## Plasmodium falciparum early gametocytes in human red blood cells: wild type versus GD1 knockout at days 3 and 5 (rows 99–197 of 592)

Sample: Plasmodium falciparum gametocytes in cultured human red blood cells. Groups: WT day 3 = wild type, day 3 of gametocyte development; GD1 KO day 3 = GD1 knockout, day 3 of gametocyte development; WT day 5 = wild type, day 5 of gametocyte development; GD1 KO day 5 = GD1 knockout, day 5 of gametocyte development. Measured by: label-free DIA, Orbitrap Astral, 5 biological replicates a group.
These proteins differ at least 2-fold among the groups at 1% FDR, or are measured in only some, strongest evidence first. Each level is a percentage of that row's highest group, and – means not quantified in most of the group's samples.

gene	protein name	WT day 3	GD1 KO day 3	WT day 5	GD1 KO day 5
PF3D7_1106900	Uncharacterized protein	20	14	100	34
PF3D7_1125200	Ubiquitin-like domain-containing protein	53	30	100	37
PF3D7_1423400	Uncharacterized protein	93	34	100	51
PF3D7_1020800	Dihydrolipoamide acetyltransferase component of pyruvate dehydrogenase complex	34	100	26	87
PF3D7_1220000	Zinc finger protein, putative	36	24	100	20
PF3D7_0810600	RNA helicase	79	49	100	35
PF3D7_0630400	Uncharacterized protein	65	25	100	51
PF3D7_1128600	CCR4-NOT transcription complex subunit 2, putative	68	40	100	37
PF3D7_0801300	von Willebrand factor A domain-related protein	17	20	70	100
ISN1	IMP-specific 5'-nucleotidase 1	29	26	69	100
PF3D7_0418000	Uncharacterized protein	40	19	100	20
PF3D7_1231800	Asparagine-rich protein, putative	41	100	29	55
PF3D7_1437700	Succinyl-CoA ligase, putative	35	39	100	61
PF3D7_1247800	Dipeptidyl peptidase 1	20	9	100	8
PF3D7_0504900	PPPDE domain-containing protein	58	31	100	39
PF3D7_1126800	RNA-binding protein, putative	62	37	100	43
PF3D7_1404200	Uncharacterized protein	22	21	100	68
PF3D7_1231300	TOG domain-containing protein	66	31	100	56
PF3D7_1406500	WD repeat-containing protein 65, putative	37	20	100	17
PF3D7_0927300	Fumarate hydratase	34	58	69	100
PF3D7_1022000	RNA-binding protein, putative	43	100	35	62
PDEdelta	cGMP-specific 3',5'-cyclic phosphodiesterase delta	31	26	100	74
PF3D7_1405700	RING zinc finger protein, putative	51	27	100	28
PF3D7_0204100	Sel1 repeat-containing protein, putative	78	40	100	58
PF3D7_1107100	Nucleic acid binding protein, putative	53	34	100	40
PF3D7_0105700	Asparagine-rich antigen Pfa35-2	46	32	100	33
PF3D7_1007800	Uncharacterized protein	54	34	100	55
PF3D7_1024800	Exported protein 3	66	38	100	65
PF3D7_1348700	Cilia- and flagella-associated protein 52	20	13	100	21
PF3D7_1356400	Phosphatase 2A regulatory subunit-related protein, putative	58	32	100	56
PF3D7_0816400	EF-hand calcium-binding domain-containing protein, putative	36	50	89	100
PF3D7_0312900	Uncharacterized protein	14	–	100	15
PF3D7_1336300	Uncharacterized protein	40	15	100	27
PF3D7_1416400	Uncharacterized protein	33	16	100	30
PF3D7_1239700	ATP-dependent zinc metalloprotease FTSH 1	65	100	40	71
PF3D7_1367300	Uncharacterized protein	24	17	100	25
AK2	Adenylate kinase 2	35	27	100	48
PF3D7_1205500	E3 ubiquitin-protein ligase CHFR	49	37	100	39
PF3D7_0211500	GAF domain-related protein, putative	47	39	100	67
PF3D7_1203300	TBCC domain-containing protein, putative	43	27	100	43
PF3D7_0311800	ATP synthase F0 subunit d-like protein, putative	59	42	100	54
PF3D7_1252700	Plasmodium RESA N-terminal domain-containing protein	24	40	40	100
PF3D7_1125100	ATP synthase F0 subunit b-like protein, putative	62	43	100	52
PF3D7_1465600	Plasmepsin 8	29	13	100	16
PF3D7_1428500	Protein kinase, putative	73	39	100	36
PF3D7_0513000	Uncharacterized protein	39	14	100	53
PF3D7_0909400	Exoribonuclease, putative	61	100	38	55
PF3D7_0802900	Uncharacterized protein	56	32	100	38
PFS230P	Male gametocyte surface protein P230p	33	21	100	21
PF3D7_0905000	Thioredoxin-like protein	58	44	100	56
PF3D7_0421700	Uncharacterized protein	37	16	100	28
PF3D7_0905600	Cilia- and flagella-associated protein 251	76	21	100	29
PF3D7_0616500	TRAP-like protein	49	12	100	46
PF3D7_0423500	Glideosome associated protein with multiple membrane spans 2	53	26	100	36
PF3D7_0615100	Enoyl-acyl carrier reductase	38	66	39	100
PF3D7_0530300	Uncharacterized protein	53	39	100	67
PF3D7_1479000	Acyl-CoA synthetase	34	100	28	75
PF3D7_1449100	CLASP domain-containing protein, putative	64	40	100	50
PF3D7_0931700	PIH1 domain-containing protein, putative	34	–	100	10
PF3D7_1462700	Cytochrome c1, putative	49	36	100	52
PF3D7_0726600	Uncharacterized protein	56	30	100	54
PF3D7_0502400	Merozoite surface protein 8	74	42	100	47
ROPE	Repetitive organellar protein	55	41	100	56
PF3D7_0212200	Ribosomal protein L12, mitochondrial, putative	35	76	43	100
PF3D7_0815900	Dihydrolipoyl dehydrogenase, apicoplast	34	80	36	100
PF3D7_0904200	PH domain-containing protein, putative	29	39	27	100
PF3D7_0102200	Ring-infected erythrocyte surface antigen	95	100	47	50
PF3D7_1469600	Acetyl-CoA carboxylase	47	100	44	93
PF3D7_1415400	Btz domain-containing protein	77	56	100	45
PF3D7_0716300	CCAAT-box DNA binding protein subunit B	80	100	42	67
PF3D7_1248400	Uncharacterized protein	100	45	90	51
PF3D7_1319900	Uncharacterized protein	30	35	93	100
PF3D7_0521400	SUN domain-containing protein	46	96	39	100
PF3D7_0906600	Zinc finger protein, putative	59	100	37	53
PF3D7_0504600	3-methyl-2-oxobutanoate dehydrogenase (2-methylpropanoyl-transferring)	41	43	100	80
PF3D7_0219100	Saccharopine dehydrogenase, putative	52	37	100	44
PF3D7_0202400	Translation-enhancing factor	80	100	49	47
PF3D7_0403100	Regulator of chromosome condensation, putative	59	38	100	53
PF3D7_0924400	Uncharacterized protein	66	40	100	46
PF3D7_1134700	DNA-directed RNA polymerase subunit beta	65	100	40	65
PF3D7_1016900	Early transcribed membrane protein 10.3	54	27	100	35
PF3D7_1411400		41	100	39	94
PF3D7_0731300	Plasmodium RESA N-terminal domain-containing protein	77	100	41	50
PF3D7_1420100	Uncharacterized protein	59	40	100	35
PF3D7_0909100	Uncharacterized protein	78	22	100	17
PF3D7_1222100	Uncharacterized protein	53	44	100	69
PF3D7_0407300	Transcription factor, putative	67	100	30	64
PF3D7_1312600	2-oxoisovalerate dehydrogenase subunit alpha	40	51	100	84
PF3D7_1410100	Alpha/beta hydrolase, putative	59	29	100	45
PF3D7_0606300	Uncharacterized protein	22	49	100	100
PF3D7_1341700	Uncharacterized protein	46	23	100	26
PF3D7_1415600	Uncharacterized protein	37	86	49	100
PF3D7_1431600	Succinate--CoA ligase [ADP-forming] subunit beta, mitochondrial	45	45	100	76
PF3D7_1474900	Trailer hitch homolog, putative	45	27	100	28
PF3D7_0624300	CPW-WPC family protein	46	24	100	53
PF3D7_1359000	Uncharacterized protein	71	100	46	67
PF3D7_1112700	Uncharacterized protein	65	20	100	29
PF3D7_1149100.2	Uncharacterized protein	60	40	100	34
PF3D7_1432000	Syntaxin, Qa-SNARE family	34	100	30	93